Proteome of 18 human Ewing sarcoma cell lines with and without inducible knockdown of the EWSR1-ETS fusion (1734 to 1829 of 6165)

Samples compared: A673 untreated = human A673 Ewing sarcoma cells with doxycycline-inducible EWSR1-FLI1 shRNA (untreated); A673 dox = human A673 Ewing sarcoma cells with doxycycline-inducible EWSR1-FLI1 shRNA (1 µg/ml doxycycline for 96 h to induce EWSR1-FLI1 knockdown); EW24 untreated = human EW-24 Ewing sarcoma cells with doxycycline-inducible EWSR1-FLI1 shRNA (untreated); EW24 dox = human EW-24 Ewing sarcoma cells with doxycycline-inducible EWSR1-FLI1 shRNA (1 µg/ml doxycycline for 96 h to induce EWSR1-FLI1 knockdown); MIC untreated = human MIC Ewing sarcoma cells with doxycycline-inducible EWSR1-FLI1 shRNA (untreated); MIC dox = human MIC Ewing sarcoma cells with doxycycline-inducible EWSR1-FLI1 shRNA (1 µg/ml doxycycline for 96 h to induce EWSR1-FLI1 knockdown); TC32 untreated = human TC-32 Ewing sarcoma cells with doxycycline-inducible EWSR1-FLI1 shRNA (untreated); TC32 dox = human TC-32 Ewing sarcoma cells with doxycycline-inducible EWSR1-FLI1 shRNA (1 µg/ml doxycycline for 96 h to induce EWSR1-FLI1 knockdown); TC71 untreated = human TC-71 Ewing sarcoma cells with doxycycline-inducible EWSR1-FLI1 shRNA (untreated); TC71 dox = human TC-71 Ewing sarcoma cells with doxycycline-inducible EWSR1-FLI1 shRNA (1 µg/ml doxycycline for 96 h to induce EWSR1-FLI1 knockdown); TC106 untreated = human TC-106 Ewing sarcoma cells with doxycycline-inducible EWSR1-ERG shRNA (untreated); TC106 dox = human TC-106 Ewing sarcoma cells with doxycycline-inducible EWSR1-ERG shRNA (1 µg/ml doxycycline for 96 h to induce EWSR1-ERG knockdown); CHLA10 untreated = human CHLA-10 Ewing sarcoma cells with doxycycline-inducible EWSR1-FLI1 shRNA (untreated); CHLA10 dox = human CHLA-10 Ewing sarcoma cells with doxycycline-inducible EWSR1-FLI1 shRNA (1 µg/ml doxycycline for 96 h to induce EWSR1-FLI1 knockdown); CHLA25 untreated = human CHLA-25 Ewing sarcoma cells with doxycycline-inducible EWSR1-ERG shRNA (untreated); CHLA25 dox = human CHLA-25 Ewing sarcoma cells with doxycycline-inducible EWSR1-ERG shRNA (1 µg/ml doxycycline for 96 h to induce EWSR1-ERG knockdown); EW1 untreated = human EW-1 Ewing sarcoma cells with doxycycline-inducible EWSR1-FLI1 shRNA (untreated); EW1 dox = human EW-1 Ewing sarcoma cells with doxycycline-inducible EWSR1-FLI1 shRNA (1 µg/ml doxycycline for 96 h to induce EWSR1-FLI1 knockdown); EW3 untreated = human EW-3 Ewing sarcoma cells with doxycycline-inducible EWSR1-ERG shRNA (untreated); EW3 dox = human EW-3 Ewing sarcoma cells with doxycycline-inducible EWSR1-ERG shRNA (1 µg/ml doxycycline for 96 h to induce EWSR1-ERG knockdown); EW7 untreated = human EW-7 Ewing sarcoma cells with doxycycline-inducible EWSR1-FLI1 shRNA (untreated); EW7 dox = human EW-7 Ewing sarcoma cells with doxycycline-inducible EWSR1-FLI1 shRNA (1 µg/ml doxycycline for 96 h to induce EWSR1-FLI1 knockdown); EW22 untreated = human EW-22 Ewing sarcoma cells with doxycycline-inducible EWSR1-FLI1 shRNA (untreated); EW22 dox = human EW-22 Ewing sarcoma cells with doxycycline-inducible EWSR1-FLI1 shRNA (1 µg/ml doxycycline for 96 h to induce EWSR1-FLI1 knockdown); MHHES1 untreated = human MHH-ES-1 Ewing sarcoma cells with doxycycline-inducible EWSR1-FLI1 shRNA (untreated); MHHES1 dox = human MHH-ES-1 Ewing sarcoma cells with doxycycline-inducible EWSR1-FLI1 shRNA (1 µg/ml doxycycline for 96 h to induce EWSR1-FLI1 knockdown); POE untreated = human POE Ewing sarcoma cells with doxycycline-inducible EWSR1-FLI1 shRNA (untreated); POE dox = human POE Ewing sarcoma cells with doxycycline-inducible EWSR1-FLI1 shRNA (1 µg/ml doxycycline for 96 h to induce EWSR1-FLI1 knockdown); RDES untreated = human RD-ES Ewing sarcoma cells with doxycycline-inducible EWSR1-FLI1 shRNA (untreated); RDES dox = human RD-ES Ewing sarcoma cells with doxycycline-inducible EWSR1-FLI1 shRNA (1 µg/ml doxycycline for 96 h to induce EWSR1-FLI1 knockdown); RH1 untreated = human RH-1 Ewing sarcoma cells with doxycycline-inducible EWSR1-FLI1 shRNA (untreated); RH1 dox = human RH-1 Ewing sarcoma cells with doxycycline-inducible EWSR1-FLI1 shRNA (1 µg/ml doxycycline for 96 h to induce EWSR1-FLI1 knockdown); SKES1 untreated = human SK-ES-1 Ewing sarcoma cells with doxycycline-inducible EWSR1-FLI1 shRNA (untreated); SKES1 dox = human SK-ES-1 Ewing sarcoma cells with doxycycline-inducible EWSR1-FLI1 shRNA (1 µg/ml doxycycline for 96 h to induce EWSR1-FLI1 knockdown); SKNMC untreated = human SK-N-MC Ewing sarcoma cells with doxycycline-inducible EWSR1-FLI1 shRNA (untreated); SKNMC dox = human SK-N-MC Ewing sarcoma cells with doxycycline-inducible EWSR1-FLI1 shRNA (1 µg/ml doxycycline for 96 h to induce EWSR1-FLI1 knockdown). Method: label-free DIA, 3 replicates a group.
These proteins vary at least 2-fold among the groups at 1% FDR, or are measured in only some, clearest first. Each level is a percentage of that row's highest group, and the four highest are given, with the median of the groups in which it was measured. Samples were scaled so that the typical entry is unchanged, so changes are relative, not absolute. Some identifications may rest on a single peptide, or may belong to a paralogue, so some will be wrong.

FMR1-interacting protein NUFIP2 (NUFIP2): RH1 untreated (100), TC32 untreated (96), RH1 dox (92), SKNMC untreated (85), median of 36 (48); Neurofilament light polypeptide (NEFL): EW24 dox (100), CHLA25 dox (81), EW24 untreated (35), A673 dox (31), median of 16 (11); Sister chromatid cohesion protein PDS5 homolog A (PDS5A): EW7 untreated (100), RH1 untreated (71), RH1 dox (69), EW7 dox (68), median of 36 (42); ATP synthase F(0) complex subunit e, mitochondrial (ATP5ME): SKNMC untreated (100), SKES1 dox (91), RH1 untreated (85), EW7 dox (80), median of 34 (52); Thioredoxin domain-containing protein 12 (TXNDC12): TC106 untreated (100), TC106 dox (96), SKES1 dox (86), SKES1 untreated (76), median of 36 (33); Peroxiredoxin-2 (PRDX2): CHLA10 dox (100), CHLA10 untreated (93), CHLA25 dox (75), SKNMC dox (64), median of 36 (36); Keratin, type I cytoskeletal 18 (KRT18): A673 dox (100), A673 untreated (74), EW1 untreated (21), EW1 dox (14), median of 8 (12); Large ribosomal subunit protein uL30m (MRPL30): POE dox (100), TC32 dox (98), TC32 untreated (97), EW1 dox (96), median of 36 (47); Protein LYRIC (MTDH): EW22 dox (100), EW22 untreated (86), EW7 dox (79), MHHES1 dox (77), median of 36 (50); Leptin receptor gene-related protein (LEPROT): SKES1 untreated (100), SKES1 dox (87), SKNMC untreated (77), SKNMC dox (70), median of 32 (32); AP-4 complex subunit beta-1 (AP4B1): TC71 untreated (100), CHLA25 untreated (83), EW7 untreated (75), EW7 dox (75), median of 22 (29); Condensin complex subunit 1 (NCAPD2): EW24 dox (100), EW24 untreated (78), RH1 untreated (68), RH1 dox (61), median of 36 (30); Copine-1 (CPNE1): A673 dox (100), A673 untreated (84), EW1 dox (56), EW22 dox (54), median of 36 (28); N-acetyl-D-glucosamine kinase (NAGK): RH1 dox (100), RH1 untreated (93), EW24 dox (85), A673 dox (82), median of 36 (48); COMM domain-containing protein 9 (COMMD9): A673 untreated (100), A673 dox (91), RDES untreated (91), CHLA25 untreated (81), median of 28 (54); RNA cytidine acetyltransferase (NAT10): TC71 untreated (100), A673 untreated (74), EW1 untreated (71), TC71 dox (70), median of 36 (31); TYRO protein tyrosine kinase-binding protein (TYROBP): EW7 dox (100), CHLA10 dox (68), EW24 dox (59), EW24 untreated (52), median of 32 (13); Serine/threonine-protein kinase TBK1 (TBK1): RH1 dox (100), EW7 dox (97), EW7 untreated (92), RH1 untreated (87), median of 34 (45); Borealin (CDCA8): RH1 untreated (100), A673 untreated (80), MIC untreated (72), MHHES1 untreated (70), median of 36 (37).
Arfaptin-1 (ARFIP1): A673 dox (100), A673 untreated (77), EW7 dox (57), POE dox (48), median of 36 (26); Protein FAM162A (FAM162A): POE untreated (100), POE dox (84), SKES1 untreated (79), SKES1 dox (75), median of 36 (34); Actin-related protein 2/3 complex subunit 5-like protein (ARPC5L): RDES dox (100), RDES untreated (96), POE dox (72), POE untreated (71), median of 36 (39); CD81 antigen (CD81): EW22 dox (100), A673 dox (83), EW22 untreated (61), CHLA10 dox (58), median of 36 (33); Scavenger receptor cysteine-rich domain-containing protein DMBT1 (DMBT1): CHLA25 dox (100), CHLA25 untreated (97), TC106 dox (41), TC106 untreated (38), median of 26 (18); Probable rRNA-processing protein EBP2 (EBNA1BP2): EW1 untreated (100), EW1 dox (88), TC71 untreated (82), TC71 dox (67), median of 36 (32); A-kinase anchor protein 13 (AKAP13): POE dox (100), POE untreated (96), RDES dox (55), CHLA25 dox (52), median of 28 (34); Thyroid receptor-interacting protein 6 (TRIP6): TC32 dox (100), EW22 dox (98), EW24 dox (98), TC32 untreated (98), median of 36 (53); U3 small nucleolar RNA-associated protein 18 homolog (UTP18): TC71 untreated (100), TC106 untreated (90), EW1 untreated (89), TC106 dox (76), median of 34 (42); Unconventional myosin-Ic (MYO1C): TC32 dox (100), TC106 dox (85), TC32 untreated (70), A673 dox (66), median of 36 (36); Serine/threonine-protein kinase tousled-like 2 (TLK2): SKES1 dox (100), SKES1 untreated (81), EW24 dox (48), EW7 untreated (38), median of 20 (14); Abscission/NoCut checkpoint regulator (ZFYVE19): RDES dox (100), CHLA10 dox (95), CHLA25 dox (86), POE untreated (84), median of 30 (55); Mitochondrial pyruvate carrier 2 (MPC2): CHLA10 dox (100), CHLA10 untreated (88), SKNMC dox (82), SKNMC untreated (71), median of 22 (21); MARCKS-related protein (MARCKSL1): EW22 dox (100), EW22 untreated (84), CHLA10 dox (82), EW24 dox (70), median of 36 (33); Regulator of microtubule dynamics protein 3 (RMDN3): TC106 dox (100), POE untreated (98), POE dox (91), TC106 untreated (90), median of 36 (43); LanC-like protein 2 (LANCL2): CHLA10 dox (100), CHLA10 untreated (94), MHHES1 untreated (81), RDES dox (74), median of 36 (55); NADH dehydrogenase [ubiquinone] iron-sulfur protein 7, mitochondrial (NDUFS7): EW3 dox (100), EW3 untreated (95), EW7 dox (92), RH1 untreated (86), median of 36 (34); Nicotinate-nucleotide pyrophosphorylase [carboxylating] (QPRT): CHLA25 dox (100), SKNMC dox (73), CHLA25 untreated (50), SKNMC untreated (47), median of 30 (25); Golgi apparatus protein 1 (GLG1): TC32 untreated (100), CHLA25 untreated (94), CHLA25 dox (91), EW1 dox (86), median of 36 (55).
Coronin-1A (CORO1A): TC106 dox (100), RH1 dox (98), RH1 untreated (93), CHLA25 dox (81), median of 32 (33); Cytochrome c oxidase subunit 6C (COX6C): TC106 untreated (100), EW1 untreated (87), EW1 dox (85), EW22 untreated (85), median of 36 (57); Acyl-coenzyme A thioesterase 8 (ACOT8): EW22 dox (100), EW24 untreated (93), EW7 untreated (90), RH1 dox (89), median of 34 (56); L-fucose kinase (FCSK): A673 dox (100), A673 untreated (81), EW22 dox (63), EW1 dox (57), median of 36 (24); Phosphoribosyl pyrophosphate synthase-associated protein 1 (PRPSAP1): EW7 untreated (100), EW7 dox (99), TC106 untreated (77), TC106 dox (69), median of 36 (42); Dynein light chain 2, cytoplasmic (DYNLL2): EW3 dox (100), EW24 untreated (60), RDES dox (60), EW22 untreated (54), median of 36 (33); Kinesin light chain 2 (KLC2): CHLA25 untreated (100), EW3 untreated (76), TC32 untreated (76), POE untreated (71), median of 36 (42); cAMP-dependent protein kinase type I-beta regulatory subunit (PRKAR1B): EW24 dox (100), EW24 untreated (77), SKNMC untreated (56), A673 dox (54), median of 32 (33); Probable ATP-dependent RNA helicase DDX20 (DDX20): TC71 untreated (100), EW1 untreated (96), EW22 untreated (93), EW1 dox (91), median of 36 (58); Transferrin receptor protein 1 (TFRC): MIC untreated (100), MIC dox (90), RH1 untreated (78), A673 untreated (74), median of 36 (48); Paired mesoderm homeobox protein 1 (PRRX1): EW3 dox (100), TC32 dox (90), EW22 dox (77), TC32 untreated (55), median of 16 (12); Zinc transporter 7 (SLC30A7): RDES dox (100), RDES untreated (99), MHHES1 dox (80), MHHES1 untreated (73), median of 36 (38); Alpha-enolase (ENO1): SKNMC untreated (100), SKNMC dox (89), MHHES1 dox (77), CHLA25 dox (68), median of 36 (39); Rho-related GTP-binding protein RhoC (RHOC): RDES dox (100), RDES untreated (45), A673 dox (43), MHHES1 dox (42), median of 36 (19); Urokinase plasminogen activator surface receptor (PLAUR): RDES dox (100), RDES untreated (22), TC71 dox (1), TC71 untreated (<1); Phosphatase and actin regulator 4 (PHACTR4): RDES untreated (100), RDES dox (95), SKES1 untreated (73), POE untreated (71), median of 34 (39); Glyoxylate reductase/hydroxypyruvate reductase (GRHPR): POE dox (100), POE untreated (89), EW3 dox (46), A673 dox (44), median of 36 (27); Melanoma-associated antigen D1 (MAGED1): SKNMC untreated (100), RH1 dox (82), RH1 untreated (80), SKNMC dox (77), median of 36 (31); tRNA (guanine(6)-N(2))-methyltransferase THUMP3 (THUMPD3): MIC dox (100), TC106 untreated (44), TC71 untreated (43), TC106 dox (42), median of 36 (30).
Kinesin light chain 4 (KLC4): POE dox (100), SKNMC untreated (99), SKES1 untreated (95), POE untreated (87), median of 36 (44); Myomegalin (PDE4DIP): MHHES1 untreated (100), MHHES1 dox (81), RH1 dox (57), RH1 untreated (46), median of 36 (29); E3 ubiquitin-protein ligase RING2 (RNF2): EW24 dox (100), EW24 untreated (95), CHLA10 dox (87), MIC untreated (86), median of 36 (41); Splicing factor, suppressor of white-apricot homolog (SFSWAP): EW24 untreated (100), POE untreated (96), EW24 dox (95), POE dox (94), median of 26 (53); Coiled-coil domain-containing protein 80 (CCDC80): TC106 untreated (100), A673 untreated (93), EW22 dox (93), EW22 untreated (91), median of 36 (31); Glycogen phosphorylase, muscle form (PYGM): EW3 dox (100), EW1 dox (86), EW7 dox (84), EW3 untreated (80), median of 34 (46); NAD-dependent malic enzyme, mitochondrial (ME2): EW24 dox (100), EW24 untreated (89), EW3 dox (76), SKNMC untreated (74), median of 36 (43); ATP-dependent (S)-NAD(P)H-hydrate dehydratase (NAXD): SKNMC dox (100), SKNMC untreated (91), SKES1 dox (44), SKES1 untreated (29), median of 10 (12); CDGSH iron-sulfur domain-containing protein 2 (CISD2): EW7 dox (100), EW1 dox (98), RDES dox (90), EW1 untreated (87), median of 36 (38); ATP synthase subunit s, mitochondrial (DMAC2L): EW1 dox (100), CHLA10 dox (99), SKES1 dox (91), EW7 dox (88), median of 32 (42); Polyphosphoinositide phosphatase (FIG4): TC106 dox (100), CHLA25 untreated (99), CHLA25 dox (75), TC106 untreated (45), median of 24 (13); Platelet-derived growth factor receptor beta (PDGFRB): POE dox (100), POE untreated (78), A673 dox (19), A673 untreated (11), median of 8 (4); Oxysterol-binding protein-related protein 8 (OSBPL8): EW7 untreated (100), EW7 dox (88), EW24 dox (79), EW24 untreated (75), median of 36 (44); Protein lin-28 homolog B (LIN28B): SKNMC untreated (100), SKES1 untreated (100), SKES1 dox (91), SKNMC dox (89), median of 16 (37); Cyclin-D1-binding protein 1 (CCNDBP1): A673 dox (100), A673 untreated (97), POE untreated (86), POE dox (80), median of 26 (54); Serine/threonine-protein kinase VRK1 (VRK1): TC71 untreated (100), EW7 untreated (91), EW1 untreated (85), MIC dox (71), median of 36 (37); Hydroxymethylglutaryl-CoA lyase, mitochondrial (HMGCL): EW22 dox (100), SKES1 dox (85), EW7 dox (77), MHHES1 dox (68), median of 34 (31); Neuronal calcium sensor 1 (NCS1): CHLA10 untreated (100), RDES dox (82), EW22 dox (70), CHLA10 dox (68), median of 26 (35); Ribosome-releasing factor 2, mitochondrial (GFM2): POE dox (100), POE untreated (99), EW1 dox (95), SKNMC untreated (88), median of 20 (42).
Leucine zipper transcription factor-like protein 1 (LZTFL1): SKNMC untreated (100), EW7 dox (98), SKNMC dox (97), TC106 untreated (80), median of 30 (48); Chondroitin sulfate synthase 2 (CHPF): TC106 untreated (100), TC106 dox (88), CHLA25 untreated (72), TC71 untreated (69), median of 36 (45); BRCA1-A complex subunit RAP80 (UIMC1): EW24 dox (100), EW24 untreated (95), RDES dox (94), POE untreated (90), median of 36 (57); Mucosa-associated lymphoid tissue lymphoma translocation protein 1 (MALT1): EW24 untreated (100), EW24 dox (95), SKNMC dox (84), SKNMC untreated (74), median of 12 (46); Mitofusin-2 (MFN2): SKES1 untreated (100), SKES1 dox (97), EW22 dox (69), EW1 dox (64), median of 36 (41); Hexokinase-2 (HK2): TC71 untreated (100), RDES untreated (91), MIC untreated (80), EW1 untreated (78), median of 36 (49); Sperm-associated antigen 5 (SPAG5): RDES dox (100), MHHES1 dox (85), RDES untreated (80), TC32 dox (65), median of 28 (25); NADH dehydrogenase [ubiquinone] 1 alpha subcomplex subunit 5 (NDUFA5): EW3 dox (100), EW3 untreated (96), TC71 dox (75), CHLA10 dox (73), median of 36 (42); Histone chaperone ASF1A (ASF1A): RDES untreated (100), RDES dox (99), EW3 dox (97), MHHES1 untreated (93), median of 36 (60); Transcription elongation factor SPT6 (SUPT6H): TC106 dox (100), EW7 dox (84), CHLA25 untreated (76), CHLA25 dox (50), median of 36 (29); Lysosome-associated membrane glycoprotein 2 (LAMP2): CHLA25 dox (100), CHLA10 dox (96), CHLA25 untreated (90), CHLA10 untreated (70), median of 36 (33); DnaJ homolog subfamily B member 12 (DNAJB12): RDES dox (100), EW7 dox (99), EW7 untreated (96), RDES untreated (96), median of 30 (42); Phospholysine phosphohistidine inorganic pyrophosphate phosphatase (LHPP): CHLA25 dox (100), EW22 dox (71), CHLA25 untreated (70), EW22 untreated (53), median of 10 (23); Sodium-coupled neutral amino acid symporter 2 (SLC38A2): EW7 untreated (100), EW24 dox (97), EW7 dox (89), TC106 dox (80), median of 36 (43); Plastin-3 (PLS3): A673 dox (100), RDES dox (86), EW3 dox (59), EW22 dox (58), median of 30 (34); Gamma-tubulin complex component 6 (TUBGCP6): SKES1 dox (100), SKES1 untreated (89), EW1 dox (30), CHLA25 untreated (27), median of 26 (16); Pentatricopeptide repeat-containing protein 1, mitochondrial (PTCD1): SKES1 untreated (100), SKES1 dox (84), RH1 untreated (67), RH1 dox (61), median of 24 (27); Ankyrin repeat and SOCS box protein 6 (ASB6): TC106 untreated (100), TC106 dox (83), RDES untreated (64), SKES1 untreated (63), median of 26 (29); BRO1 domain-containing protein BROX (BROX): CHLA10 dox (100), CHLA10 untreated (92), EW3 dox (73), EW3 untreated (64), median of 36 (29).
E3 ubiquitin-protein ligase Praja-2 (PJA2): EW7 untreated (100), RH1 untreated (79), EW22 dox (71), RH1 dox (69), median of 36 (45).